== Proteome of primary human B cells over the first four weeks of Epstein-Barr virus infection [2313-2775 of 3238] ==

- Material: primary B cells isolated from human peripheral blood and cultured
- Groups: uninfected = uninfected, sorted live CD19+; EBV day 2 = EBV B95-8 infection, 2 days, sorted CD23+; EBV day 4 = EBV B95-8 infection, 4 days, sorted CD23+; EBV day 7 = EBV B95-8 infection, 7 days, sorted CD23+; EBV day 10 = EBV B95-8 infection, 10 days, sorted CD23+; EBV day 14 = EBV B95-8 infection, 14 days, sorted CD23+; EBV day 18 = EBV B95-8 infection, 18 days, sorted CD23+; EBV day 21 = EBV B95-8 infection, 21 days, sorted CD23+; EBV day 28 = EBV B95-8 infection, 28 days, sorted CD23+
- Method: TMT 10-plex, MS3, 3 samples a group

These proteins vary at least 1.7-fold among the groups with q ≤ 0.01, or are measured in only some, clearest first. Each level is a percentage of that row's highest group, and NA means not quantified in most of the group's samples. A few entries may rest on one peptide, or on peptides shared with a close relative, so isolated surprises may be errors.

gene name	accession	uninfected	EBV day 2	EBV day 4	EBV day 7	EBV day 10	EBV day 14	EBV day 18	EBV day 21	EBV day 28
NME3	Q13232	100	61	42	40	52	68	71	68	81
ST6GAL1	P15907	43	100	40	36	34	38	46	37	39
MAP4K2	Q12851	100	56	65	71	79	75	82	76	82
EWSR1	Q01844	100	78	62	66	62	60	67	67	57
AIMP2	Q13155	53	74	100	92	95	86	93	91	88
HPS4	Q9NQG7	100	78	60	57	63	53	53	55	49
HNRNPU	Q00839	100	98	62	62	61	60	59	56	63
CRBN	Q96SW2	100	70	52	53	55	53	55	50	50
PI4KA	P42356	100	75	64	59	56	56	57	58	63
DNTTIP2	Q5QJE6	63	100	83	74	66	64	55	59	60
TNS3	Q68CZ2	100	98	50	49	45	44	37	39	44
BEND5	Q7L4P6	100	51	98	85	73	52	39	32	37
PPP4C	P60510	100	67	43	44	39	43	39	38	43
RAB5A	P20339	51	54	83	79	93	91	100	86	93
CSDE1	O75534	44	90	100	81	78	75	73	84	73
BLOC1S2	Q6QNY1	100	72	56	51	52	50	50	49	78
DNMBP	Q6XZF7	72	43	58	64	83	77	100	94	99
SPG21	Q9NZD8	87	100	81	75	70	63	61	62	56
UBA2	Q9UBT2	100	84	63	64	60	61	59	59	56
KBTBD8	Q8NFY9	48	100	94	75	64	58	54	53	54
FBRS	Q9HAH7	67	100	69	49	43	43	43	47	51
ATXN2L	Q8WWM7	52	87	100	89	81	76	75	83	82
AMDHD2	Q9Y303	100	62	57	45	51	44	48	50	49
LYRM2	Q9NU23	56	74	100	92	92	92	89	95	90
ACTR2	P61160	100	71	60	58	61	57	62	60	59
ATG4C	Q96DT6	100	67	62	59	60	58	59	58	52
ELF1	P32519	89	100	85	69	66	59	56	57	56
LUC7L	Q9NQ29	43	93	100	84	68	62	64	73	67
ACADM	P11310	54	47	51	68	79	84	94	100	92
STK26	Q9P289	100	78	62	62	63	61	64	59	55
TOMM5	Q8N4H5	40	63	87	88	71	100	80	93	82
UQCRH	P07919	100	73	54	53	56	56	56	56	60
BZW1	Q7L1Q6	57	93	100	96	86	95	80	88	80
PTTG1IP	P53801	45	41	52	60	64	80	85	95	100
DDX56	Q9NY93	47	97	100	91	84	86	71	89	80
NOC2L	Q9Y3T9	56	84	100	86	86	82	77	74	76
WDR77	Q9BQA1	48	83	100	92	94	84	85	84	80
COQ7	Q99807	100	66	53	45	53	45	47	43	51
LDB1	Q86U70	61	54	73	96	100	94	94	96	88
MRM3	Q9HC36	50	71	100	96	92	86	81	89	85
GAN	Q9H2C0	49	75	95	96	91	100	89	89	89
ACTR3B	Q9P1U1	100	67	59	55	60	58	60	55	56
RBL2	Q08999	100	76	46	52	60	58	61	55	54
COQ8B	Q96D53	63	57	79	85	92	98	100	95	99
HSPD1	P10809	51	86	95	100	91	91	88	97	98
DNAJC8	O75937	100	76	58	60	63	61	62	59	57
QDPR	P09417	73	55	78	91	99	91	98	94	100
MARK2	Q7KZI7	100	84	64	56	57	58	56	54	62
DTX3L	Q8TDB6	55	96	100	98	89	83	79	74	74
NOL11	Q9H8H0	55	100	92	75	68	66	60	68	64
LCK	P06239	62	45	70	99	100	93	83	79	68
CCDC86	Q9H6F5	61	100	59	54	49	51	44	45	50
WASHC2C	Q9Y4E1	100	76	53	55	62	64	62	60	62
MLH1	P40692	58	77	100	94	87	85	78	79	77
GMPPB	Q9Y5P6	49	46	56	60	65	90	100	91	89
AGAP2	Q99490	73	54	85	99	100	92	96	92	77
G3BP2	Q9UN86	48	85	100	88	80	86	74	85	83
RAB3D	O95716	53	35	59	68	80	82	92	78	100
CCDC12	Q8WUD4	100	89	73	65	64	57	60	57	54
MTAP	Q13126	100	82	96	91	85	76	68	61	56
AFDN	P55196	64	57	48	48	54	59	67	76	100
WDR59	Q6PJI9	100	71	52	55	60	64	63	62	72
DOCK2	Q92608	100	65	57	60	66	68	71	66	66
CUL5	Q93034	100	78	58	57	62	62	61	60	60
KLHDC4	Q8TBB5	48	68	100	92	93	81	83	82	94
HERC1	Q15751	46	71	100	96	100	94	87	88	91
ZBTB38	Q8NAP3	66	34	35	48	73	77	100	88	95
RAB35	Q15286	74	55	64	73	80	87	98	96	100
ARFIP2	P53365	54	80	100	96	97	98	95	93	90
DDOST	P39656	52	49	53	71	71	91	95	99	100
TOM1	O60784	100	95	55	44	51	54	60	62	66
TTC27	Q6P3X3	47	91	100	79	80	77	72	78	82
MTMR6	Q9Y217	100	87	69	61	60	58	60	57	54
SRF	P11831	100	87	71	71	66	62	57	54	54
SURF2	Q15527	90	100	92	76	61	67	53	57	50
DHX40	Q8IX18	100	93	69	60	56	59	54	54	50
VPS11	Q9H270	100	69	54	54	55	58	57	56	55
ADPRS	Q9NX46	100	71	66	65	67	61	62	57	52
KAT2B	Q92831	100	54	63	73	84	89	94	89	92
ACAA2	P42765	98	57	61	77	82	88	97	100	96
NUFIP1	Q9UHK0	43	100	100	83	79	77	67	69	68
RRP36	Q96EU6	55	100	78	65	63	59	54	63	60
CMPK1	P30085	62	49	74	71	79	84	98	92	100
CBFB	Q13951	100	76	68	71	66	61	63	61	57
RIC8A	Q9NPQ8	100	82	56	50	54	52	59	54	57
CRIPT	Q9P021	66	100	60	51	53	51	46	58	50
FMNL2	Q96PY5	100	93	76	76	64	71	53	59	68
TIMM44	O43615	55	88	100	95	93	97	98	90	93
MTR	Q99707	56	78	91	88	87	92	87	88	100
PCM1	Q15154	57	75	100	94	94	88	84	89	95
NCL	P19338	64	100	70	66	60	53	50	47	51
PSIP1	O75475	100	50	54	60	71	77	73	71	68
ZC3H12A	Q5D1E8	100	78	66	63	59	57	57	54	49
PPA2	Q9H2U2	100	64	56	63	69	73	80	78	79
CGAS	Q8N884	47	90	100	75	75	65	60	60	57
DTNBP1	Q96EV8	100	79	51	55	53	53	53	54	52
AEBP2	Q6ZN18	33	63	100	70	76	65	74	71	67
CLINT1	Q14677	100	83	76	70	74	67	73	65	58
SPTBN1	Q01082	100	49	55	60	66	69	76	67	65
KRIT1	O00522	100	63	51	59	69	76	78	74	77
TIMM17B	O60830	50	73	94	92	91	100	94	92	94
NDUFAF6	Q330K2	100	67	66	64	59	56	51	54	55
DEK	P35659	100	64	61	65	61	56	56	56	51
SERF2	P84101	53	100	60	54	49	44	49	54	44
ZFP64	Q9NTW7	100	53	52	69	73	68	70	73	77
KANSL2	Q9H9L4	100	87	68	62	62	57	59	54	56
PTDSS2	Q9BVG9	38	71	78	77	91	84	77	79	100
MTMR3	Q13615	100	80	69	60	55	55	61	58	57
HMGCL	P35914	100	59	52	64	72	76	89	77	80
RFWD3	Q6PCD5	43	73	100	82	63	76	58	71	66
CORO1B	Q9BR76	65	50	73	66	66	71	85	87	100
ZDHHC13	Q8IUH4	47	58	93	98	100	90	97	96	99
PI4K2B	Q8TCG2	39	61	93	93	97	96	100	98	95
SGSH	P51688	100	52	34	38	50	69	73	84	71
TUT1	Q9H6E5	53	100	84	82	80	85	84	95	92
ATG14	Q6ZNE5	100	79	60	51	55	51	51	49	46
WDR6	Q9NNW5	45	100	93	91	82	91	70	87	82
CPPED1	Q9BRF8	100	61	63	67	66	55	55	48	44
UMAD1	C9J7I0	100	77	63	58	60	58	66	55	47
ENDOD1	O94919	56	50	70	86	90	91	89	87	100
DYNC1LI2	O43237	54	76	79	85	93	96	95	100	87
IQSEC1	Q6DN90	100	74	70	71	66	59	59	49	52
DECR1	Q16698	100	65	45	53	56	58	65	62	63
MAPK1	P28482	100	82	70	61	59	56	55	53	53
ARAP1	Q96P48	100	59	61	59	64	59	62	56	65
EEF1D	P29692	46	100	83	81	70	66	73	73	70
HECTD1	Q9ULT8	69	100	72	61	54	65	55	62	64
CHML	P26374	59	100	98	76	69	64	58	56	57
KDM4B	O94953	100	54	42	38	37	37	40	35	40
RALGAPA2	Q2PPJ7	75	57	60	70	87	92	98	95	100
GSTP1	P09211	51	56	71	96	94	99	100	95	88
PATL1	Q86TB9	57	56	91	99	100	93	97	94	95
PCCB	P05166	100	64	49	61	73	79	89	86	80
GTF3A	Q92664	63	100	88	71	59	57	51	59	48
NOA1	Q8NC60	43	89	100	84	76	91	72	85	86
ANKRD26	Q9UPS8	61	54	85	100	98	96	85	90	91
ELMO1	Q92556	100	72	57	60	67	66	74	68	65
ANXA7	P20073	100	79	56	52	60	65	63	64	72
SDHA	P31040	100	48	42	38	41	45	47	41	47
ATP5J2-PTCD1	G3V325	50	90	100	83	74	71	63	79	78
ESF1	Q9H501	48	100	92	69	67	58	53	62	56
ACD	Q96AP0	100	87	62	58	54	52	55	54	54
TTC1	Q99614	57	86	100	98	95	96	96	93	96
TBC1D23	Q9NUY8	100	79	55	56	58	63	69	65	59
SMCHD1	A6NHR9	100	64	61	59	58	56	62	58	55
TCF25	Q9BQ70	45	93	83	80	86	80	89	93	100
PPWD1	Q96BP3	100	87	64	60	62	59	56	58	60
SEPHS1	P49903	100	62	52	54	54	54	62	60	59
WDR46	O15213	56	100	88	69	67	61	57	61	65
POLD1	P28340	44	45	100	92	93	77	76	76	86
HLA-DPB1	P04440	72	100	48	54	47	47	41	42	42
RPL19	P84098	55	91	100	98	93	92	91	97	86
CHCHD6	Q9BRQ6	100	78	66	57	55	48	47	47	44
SLC25A33	Q9BSK2	41	100	88	66	60	52	57	59	60
PTPA	Q15257	100	71	55	55	61	60	62	62	63
MYH10	P35580	61	52	58	68	82	88	94	90	100
SART3	Q15020	100	75	56	63	62	61	68	66	63
CTBP1	Q13363	100	71	55	58	60	64	64	67	63
CCPG1	Q9ULG6	52	33	36	52	60	72	100	99	93
RPL26L1	Q9UNX3	57	58	92	100	92	85	96	100	82
TMEM126B	Q8IUX1	48	79	88	91	94	94	82	100	92
SSNA1	O43805	44	82	100	89	81	72	70	72	64
VPS35L	Q7Z3J2	100	70	60	58	57	58	61	63	59
SEC61B	P60468	52	47	56	72	68	100	82	96	86
PFKL	P17858	100	69	51	57	58	68	66	65	63
LGALS3BP	Q08380	30	26	35	61	72	100	84	90	83
ANKZF1	Q9H8Y5	41	56	94	95	100	89	82	67	68
C2CD5	Q86YS7	100	60	57	59	64	59	60	57	60
HMCES	Q96FZ2	64	47	69	90	90	72	100	92	63
IDH1	O75874	100	55	57	70	80	92	94	82	92
ERCC6	Q03468	100	77	71	73	70	64	62	61	51
ZNF318	Q5VUA4	53	43	81	92	88	96	100	93	84
RRAGD	Q9NQL2	81	42	36	46	58	72	92	100	77
RPS7	P62081	49	100	79	80	65	68	64	67	66
MS4A1	P11836	92	100	99	83	73	68	56	55	57
AKAP12	Q02952	25	51	84	100	57	49	32	43	42
NSMAF	Q92636	100	86	68	58	56	55	53	50	55
NAA10	P41227	57	81	100	89	85	76	76	78	76
ZFAND6	Q6FIF0	68	100	66	62	60	53	54	51	41
ARIH1	Q9Y4X5	100	81	63	59	61	60	55	62	63
TCEA1	P23193	100	64	56	62	59	60	64	59	55
RALB	P11234	100	61	58	54	53	58	58	60	64
CAPN7	Q9Y6W3	100	67	54	56	56	57	59	64	55
NOB1	Q9ULX3	41	96	100	79	71	72	59	65	67
PREPL	Q4J6C6	49	100	57	56	52	54	51	60	72
PPM1D	O15297	81	100	69	70	56	60	49	62	55
EEF1B2	P24534	53	78	100	90	87	80	87	91	83
TRAF1	Q13077	39	53	52	72	69	100	83	92	95
ALDOA	P04075	54	62	87	86	94	92	100	88	84
WASHC5	Q12768	100	61	59	63	63	60	62	58	54
PDXK	O00764	100	56	45	52	63	76	80	75	67
H2AZ2	Q71UI9	99	100	46	47	45	42	51	48	47
MRPL39	Q9NYK5	49	77	94	87	87	86	84	84	100
NBEAL1	Q6ZS30	48	48	76	68	75	83	82	86	100
HDAC5	Q9UQL6	100	63	51	53	59	46	47	44	47
BMPR2	Q13873	67	48	40	63	66	90	96	100	98
DNAJC2	Q99543	54	73	100	98	95	84	84	83	80
SORBS3	O60504	50	46	100	95	62	47	38	34	40
STAP1	Q9ULZ2	100	74	81	82	81	65	70	62	55
GEMIN5	Q8TEQ6	55	86	100	78	70	67	61	65	64
ZNF330	Q9Y3S2	57	88	100	91	88	81	84	86	85
SH3KBP1	Q96B97	69	57	54	72	82	83	100	99	95
TCF12	Q99081	100	96	64	54	53	51	55	55	56
EPC2	Q52LR7	100	87	62	60	53	54	52	57	53
OAS3	Q9Y6K5	51	60	86	100	92	87	95	85	92
MFN2	O95140	100	82	56	55	58	58	62	70	65
TAPBPL	Q9BX59	67	61	49	66	75	83	88	100	93
STUB1	Q9UNE7	56	83	100	83	81	78	73	79	83
BCKDK	O14874	54	64	82	88	89	91	100	90	87
CYB5A	P00167	81	51	66	72	100	100	94	98	94
AIM2	O14862	100	36	49	50	52	52	55	51	58
POLR3E	Q9NVU0	62	100	76	65	60	60	54	58	58
HSPA8	P11142	53	100	86	76	68	64	59	64	66
VTI1B	Q9UEU0	100	83	64	59	58	58	57	56	58
RILPL2	Q969X0	54	66	100	96	92	94	86	96	97
OSGEP	Q9NPF4	100	67	55	52	47	52	47	42	45
RNF10	Q8N5U6	29	77	100	72	71	67	74	82	81
ECI2	O75521	100	56	50	65	72	79	73	65	70
HLA-A	P04439	61	56	50	57	69	80	74	81	100
RENBP	P51606	100	81	63	65	69	58	48	44	34
ZNF217	O75362	54	100	92	83	72	75	66	68	63
TRMT5	Q32P41	55	74	100	91	90	89	91	85	83
SH3BP5L	Q7L8J4	47	62	70	87	93	88	100	93	95
POLE4	Q9NR33	42	86	100	83	71	60	55	62	51
BET1L	Q9NYM9	51	65	82	82	90	84	100	98	98
SEC61A1	P61619	63	53	68	73	78	85	96	84	100
RBM8A	Q9Y5S9	95	100	73	71	63	63	61	63	54
ARL6IP5	O75915	100	60	47	45	48	46	49	51	52
NFATC3	Q12968	100	70	71	64	63	59	59	56	57
TMEM245	Q9H330	64	49	48	69	71	79	85	75	100
HMGN2	P05204	100	50	36	42	40	39	39	42	45
WDR75	Q8IWA0	64	100	80	64	53	60	52	53	55
RTTN	Q86VV8	60	43	79	90	97	87	84	93	100
SRM	P19623	44	74	94	88	93	100	94	98	94
FCGR2B	P31994	100	44	46	46	51	40	41	38	41
ELOVL1	Q9BW60	43	73	100	89	81	88	84	84	93
ZKSCAN8	Q15776	89	100	60	59	60	56	56	55	61
KATNA1	O75449	54	78	100	83	87	80	83	88	91
DCTPP1	Q9H773	62	100	97	75	62	62	50	47	48
NUDT8	Q8WV74	40	44	94	98	100	86	77	67	64
LZTR1	Q8N653	44	85	100	79	75	79	73	76	90
ZC2HC1A	Q96GY0	100	70	50	55	63	70	72	80	93
CBR4	Q8N4T8	100	57	55	60	61	60	60	59	53
DHX30	Q7L2E3	51	93	100	71	64	61	55	67	63
BLOC1S1	P78537	100	63	55	52	67	52	61	71	52
MRPS23	Q9Y3D9	55	77	99	100	98	90	95	100	90
TWF2	Q6IBS0	100	69	52	50	55	56	53	49	53
TBC1D10C	Q8IV04	100	47	36	36	43	35	41	40	42
RUNX3	Q13761	56	100	90	85	88	78	74	76	69
ARMCX3	Q9UH62	51	57	61	71	80	90	100	92	92
SPG7	Q9UQ90	100	58	45	48	55	59	57	58	60
MRPS6	P82932	53	75	95	100	92	94	78	87	94
RAB39B	Q96DA2	100	75	50	51	49	53	49	51	53
PYROXD1	Q8WU10	52	100	74	68	66	70	62	78	73
SECISBP2	Q96T21	54	100	59	47	48	47	48	52	49
BDH2	Q9BUT1	75	50	55	71	83	90	100	86	83
ATP7A	Q04656	61	54	64	77	84	89	97	97	100
CRYBG3	Q68DQ2	43	59	54	76	79	87	94	100	97
HAGH	Q16775	100	54	42	41	41	44	45	45	44
MRPL35	Q9NZE8	52	71	88	95	100	92	97	92	98
SCLT1	Q96NL6	57	59	83	88	86	88	80	90	100
ZNF639	Q9UID6	100	90	65	62	52	57	49	45	65
APAF1	O14727	100	56	55	59	62	67	67	64	70
PIGK	Q92643	74	48	48	58	72	79	77	81	100
RETREG3	Q86VR2	62	42	69	80	84	80	93	83	100
MYBBP1A	Q9BQG0	53	91	100	94	84	76	72	83	75
CASP10	Q92851	81	48	49	56	76	87	100	87	76
SKIL	P12757	42	58	75	68	73	76	95	95	100
KCTD5	Q9NXV2	47	100	94	83	71	72	75	72	71
CMIP	Q8IY22	51	96	97	98	84	100	84	91	100
FAM117A	Q9C073	100	48	67	66	73	73	67	63	77
FAM76A	Q8TAV0	100	77	71	67	62	55	55	57	58
PCTP	Q9UKL6	71	58	61	74	77	88	100	98	94
TUBB4A	P04350	100	48	36	36	40	35	38	37	43
KPNA2	P52292	30	50	100	62	49	45	34	58	37
MRPL50	Q8N5N7	57	71	91	94	91	90	93	100	93
MAGEH1	Q9H213	47	100	86	95	79	85	74	97	84
KDM2A	Q9Y2K7	100	73	56	50	46	49	50	47	52
ERF	P50548	71	100	63	61	53	49	45	47	51
TRAF4	Q9BUZ4	47	78	100	87	89	82	75	80	79
HMBS	P08397	56	60	87	92	97	93	100	96	95
FBXO6	Q9NRD1	42	72	98	95	100	85	97	98	89
ZNF296	Q8WUU4	56	100	58	58	51	56	46	52	56
ACTR8	Q9H981	83	100	73	59	55	54	54	59	56
EIF4A2	Q14240	80	100	73	64	58	66	56	63	60
DDX5	P17844	51	100	83	65	58	55	52	64	53
RRAS2	P62070	100	50	53	49	52	55	60	58	69
ARF5	P84085	41	49	74	75	100	82	85	79	85
NOM1	Q5C9Z4	58	100	90	72	61	55	53	56	54
NEK6	Q9HC98	44	40	49	67	73	81	82	84	100
METTL13	Q8N6R0	56	72	100	95	89	83	79	77	63
POLR1A	O95602	55	91	100	86	79	78	66	73	72
EXOC8	Q8IYI6	100	77	71	63	61	59	56	55	55
BORCS7	Q96B45	100	80	56	53	54	51	55	56	54
RPUSD1	Q9UJJ7	40	100	89	86	61	87	66	86	77
GYS1	P13807	67	55	77	80	92	97	100	89	97
ALG5	Q9Y673	63	55	60	71	81	98	100	99	94
RAPGEF1	Q13905	100	70	61	62	60	56	62	62	59
TBL3	Q12788	53	100	86	74	65	62	55	60	59
UTP23	Q9BRU9	100	80	67	62	62	56	56	55	54
RAB34	Q9BZG1	52	66	100	79	80	65	65	50	43
MVP	Q14764	47	70	68	68	75	85	100	94	93
IPO7	O95373	54	97	100	82	67	73	60	55	55
FNTA	P49354	100	75	57	58	63	61	61	58	55
TBC1D5	Q92609	100	56	54	63	63	62	61	59	57
SHPRH	Q149N8	50	100	97	77	73	68	63	60	60
STRBP	Q96SI9	100	79	72	74	67	65	65	64	58
SAP30	O75446	51	67	86	94	98	97	100	94	92
ZNF512B	Q96KM6	100	63	55	60	66	69	72	70	74
RANBP6	O60518	42	90	100	70	74	92	94	85	87
PDCL3	Q9H2J4	52	100	94	84	70	68	63	69	60
PPID	Q08752	55	70	98	99	100	99	97	98	91
SUMO3	P55854	100	74	49	54	51	52	59	53	50
IREB2	P48200	66	53	100	95	92	92	86	88	87
PHF10	Q8WUB8	100	95	70	67	59	60	57	60	64
CRAT	P43155	100	54	41	42	47	42	44	41	37
CLIC4	Q9Y696	100	74	83	76	73	62	65	60	56
SPATA13	Q96N96	64	49	60	85	92	92	95	100	93
KDM3A	Q9Y4C1	41	37	74	76	92	93	100	67	84
ACYP1	P07311	100	63	57	58	55	54	57	54	57
EMC2	Q15006	56	72	80	81	93	94	98	96	100
KLC2	Q9H0B6	49	100	89	74	68	69	69	80	80
HEATR1	Q9H583	57	100	97	85	77	75	64	71	72
ATAD3A	Q9NVI7	54	66	80	84	86	86	92	85	100
LIAS	O43766	43	54	92	100	88	91	72	68	76
ZNFX1	Q9P2E3	49	100	75	75	71	76	68	77	70
MTF2	Q9Y483	53	63	93	98	100	88	84	83	76
UBA52	P62987	53	81	91	93	87	93	100	91	92
PAN2	Q504Q3	100	59	58	59	62	55	59	56	61
DGKH	Q86XP1	31	36	55	67	71	95	96	100	99
BRD1	O95696	100	74	57	57	59	56	58	56	59
EEF1A2	Q05639	56	100	82	73	73	71	70	74	80
WDR55	Q9H6Y2	54	64	100	89	84	69	67	60	76
TARS1	P26639	56	96	93	89	89	94	98	100	92
SNIP1	Q8TAD8	77	100	70	66	60	64	61	61	57
VPS33B	Q9H267	68	56	81	89	94	94	100	95	96
PPM1G	O15355	47	58	100	96	82	84	77	82	74
VASP	P50552	100	74	54	55	58	55	57	57	56
TTI1	O43156	46	64	100	78	68	75	68	74	70
CISD2	Q8N5K1	53	48	58	70	79	84	100	85	91
DDX18	Q9NVP1	51	94	100	84	79	74	68	70	69
MAD2L2	Q9UI95	50	75	100	95	82	75	72	79	78
RAC1	P63000	55	54	84	100	99	91	95	100	81
TRAF5	O00463	96	84	100	90	87	67	68	64	57
STARD3NL	O95772	63	41	72	90	93	91	100	97	82
HERC4	Q5GLZ8	100	57	51	52	55	58	60	55	61
MTHFR	P42898	100	88	58	59	58	59	54	53	51
UTP4	Q969X6	55	100	99	82	77	76	67	75	77
TICAM2	Q86XR7	100	71	43	43	50	60	60	60	71
TARBP2	Q15633	56	84	98	100	98	100	94	91	91
PIGO	Q8TEQ8	77	56	64	81	83	90	99	90	100
RBM38	Q9H0Z9	100	74	64	68	56	46	50	54	47
C19orf47	Q8N9M1	76	54	88	90	95	86	89	87	100
ALG13	Q9NP73	55	84	81	94	95	100	96	96	98
SRP68	Q9UHB9	55	73	81	84	94	98	100	97	95
PMPCA	Q10713	50	65	100	97	100	95	100	86	92
CFL2	Q9Y281	100	73	50	44	48	50	54	48	59
NUDCD3	Q8IVD9	57	72	95	95	100	90	98	99	96
ZNF691	Q5VV52	100	56	51	44	42	41	39	39	39
ERAP2	Q6P179	68	47	44	66	75	78	87	85	100
ACAP1	Q15027	100	58	51	55	64	69	66	60	61
CDS2	O95674	100	59	50	52	59	54	65	55	72
S100A11	P31949	88	100	73	53	46	36	37	38	39
UQCRC1	P31930	100	65	55	52	58	59	61	56	56
AAMDC	Q9H7C9	68	43	53	72	84	86	100	90	85
MAPRE2	Q15555	100	70	67	65	60	54	49	51	46
PRRC1	Q96M27	100	77	52	61	62	75	80	72	67
HNRNPDL	O14979	86	100	63	63	57	56	53	58	61
ZFAND1	Q8TCF1	57	67	69	83	87	86	92	100	89
HELZ2	Q9BYK8	47	100	81	69	58	59	54	55	62
TOMM22	Q9NS69	51	81	98	100	96	99	95	89	89
MRPS18B	Q9Y676	57	70	100	95	91	91	85	87	90
SEPTIN6	Q14141	100	82	54	58	60	62	64	59	56
NCF2	P19878	74	44	40	46	44	66	74	88	100
AAMP	Q13685	56	100	88	62	58	60	58	62	59
SHMT2	P34897	57	66	99	100	99	86	84	79	71
ZFP92	A6NM28	35	96	100	99	91	69	69	62	87
ANKRD11	Q6UB99	84	100	64	61	62	63	56	61	65
SHFL	Q9NUL5	66	53	62	77	91	88	100	86	90
GNL3	Q9BVP2	55	97	100	89	83	80	74	77	79
GBE1	Q04446	60	52	49	59	66	79	100	93	82
BLVRB	P30043	79	54	70	86	97	97	100	94	94
STX11	O75558	42	62	71	68	77	88	89	98	100
SLC12A2	P55011	44	51	57	61	61	68	62	68	100
TMUB1	Q9BVT8	66	52	67	82	87	80	100	91	91
ARL6IP4	Q66PJ3	100	56	63	64	74	59	70	63	63
SGPP1	Q9BX95	60	54	68	79	85	74	84	97	100
GOLPH3L	Q9H4A5	48	67	76	82	94	88	91	100	91
MORF4L1	Q9UBU8	89	100	65	66	55	64	54	58	67
PRXL2A	Q9BRX8	67	51	82	97	100	98	86	74	61
ATXN1L	P0C7T5	100	77	59	50	53	56	59	54	55
MRPS16	Q9Y3D3	54	65	100	92	89	77	85	82	80
PCBD1	P61457	42	51	65	71	84	89	97	93	100
SPRYD4	Q8WW59	100	73	51	44	47	52	55	49	45
POLH	Q9Y253	52	59	100	96	84	78	70	73	67
GLB1	P16278	62	48	50	69	83	87	97	100	97
MMAB	Q96EY8	42	67	75	91	100	96	84	84	79
COQ9	O75208	100	61	52	54	56	57	61	56	54
UBL7	Q96S82	58	71	90	89	85	89	98	100	90
BMS1	Q14692	57	85	100	88	80	75	69	76	71
NAA15	Q9BXJ9	58	80	100	84	78	74	73	73	70
GALK1	P51570	81	51	83	95	100	88	89	77	78
DEF6	Q9H4E7	100	65	63	65	69	63	64	60	58
ARSB	P15848	39	62	65	56	57	62	68	78	100
HPRT1	P00492	61	57	87	87	100	89	99	92	88
DENND2D	Q9H6A0	100	74	55	55	52	51	56	57	53
TRANK1	O15050	100	64	79	84	75	61	55	52	45
MAP3K5	Q99683	100	57	51	56	67	75	92	99	96
ZRANB3	Q5FWF4	41	100	95	94	83	69	61	64	58
PTPN9	P43378	69	56	74	79	90	86	96	94	100
TNRC6A	Q8NDV7	49	74	100	96	87	79	75	90	75
CLEC16A	Q2KHT3	58	100	94	85	86	83	81	76	75
GSTM3	P21266	48	31	77	64	76	79	100	72	90
TRAPPC14	Q8WVR3	100	97	55	49	49	50	51	54	59
IRF2	P14316	100	52	56	57	64	67	79	67	64
ARID1B	Q8NFD5	100	74	64	62	63	60	61	55	56
UBE2G2	P60604	54	96	99	92	90	93	91	100	94
CCDC71	Q8IV32	100	76	43	46	44	49	45	44	47
SH3TC1	Q8TE82	100	50	52	59	67	60	58	68	69
RBM19	Q9Y4C8	57	100	71	65	61	62	55	66	62
TSEN2	Q8NCE0	53	79	100	86	84	72	69	69	61
PGS1	Q32NB8	100	78	58	46	49	48	55	50	61
DMAC2	Q9NW81	53	68	95	94	98	84	84	81	100
CYP20A1	Q6UW02	100	60	46	41	48	51	55	55	60
DBR1	Q9UK59	100	75	70	61	66	58	61	60	57
DPH2	Q9BQC3	58	100	70	63	58	62	57	57	53
METTL21A	Q8WXB1	100	86	71	60	56	51	55	56	50
CYTIP	O60759	100	47	67	73	87	90	95	85	81
FTH1	P02794	61	100	48	44	37	42	34	46	31
ARHGEF12	Q9NZN5	43	60	53	74	85	93	98	98	100
CHD7	Q9P2D1	55	86	100	85	79	77	73	74	64
SMARCC1	Q92922	56	100	96	100	93	94	92	94	96
GUSB	P08236	100	48	47	55	64	63	78	69	75
G3BP1	Q13283	42	92	100	91	75	79	69	85	65
ARRB2	P32121	100	68	82	71	67	58	44	46	43
BRI3	O95415	100	47	36	37	39	44	47	43	58
MRPL53	Q96EL3	58	76	96	100	95	97	98	93	97
JRK	O75564	100	79	52	59	55	57	40	47	50
ALG9	Q9H6U8	71	57	62	68	73	81	97	90	100
PDHA1	P08559	100	86	57	56	55	59	55	55	56
PIP5K1A	Q99755	80	100	82	73	58	63	56	62	51
PPIL3	Q9H2H8	100	66	56	55	52	54	63	57	54
ERMP1	Q7Z2K6	67	52	44	64	92	99	96	100	92
VPS41	P49754	100	77	53	54	59	61	60	56	56
UNKL	Q9H9P5	100	94	69	63	60	54	51	49	58
MRPL10	Q7Z7H8	56	74	89	95	89	95	100	90	91
HLA-E	P13747	81	58	52	64	75	75	80	82	100
NRAS	P01111	100	78	47	47	46	61	50	49	78
ACTB	P60709	100	62	53	47	54	49	54	55	59
CCDC134	Q9H6E4	62	47	69	79	90	88	100	94	100
WDR36	Q8NI36	58	89	100	76	74	68	62	65	66
TBC1D14	Q9P2M4	82	97	99	100	82	75	65	65	57
LAMP2	P13473	100	69	49	46	49	54	61	57	63
RFXAP	O00287	100	62	55	63	59	59	57	56	53
TREX1	Q9NSU2	77	51	64	77	87	84	100	90	81
RIOK3	O14730	54	77	97	85	90	91	93	94	100
TMED9	Q9BVK6	81	60	55	64	79	85	100	97	97
PTPN6	P29350	100	92	60	63	60	62	61	59	56
CBX6	O95503	66	100	57	49	47	50	47	55	52
PREX1	Q8TCU6	100	53	59	75	82	81	88	83	81
CFAP97	Q9P2B7	48	100	72	76	70	66	62	69	64
DCAF10	Q5QP82	55	68	81	86	85	88	89	89	100
MAPK14	Q16539	100	57	66	74	87	81	90	84	77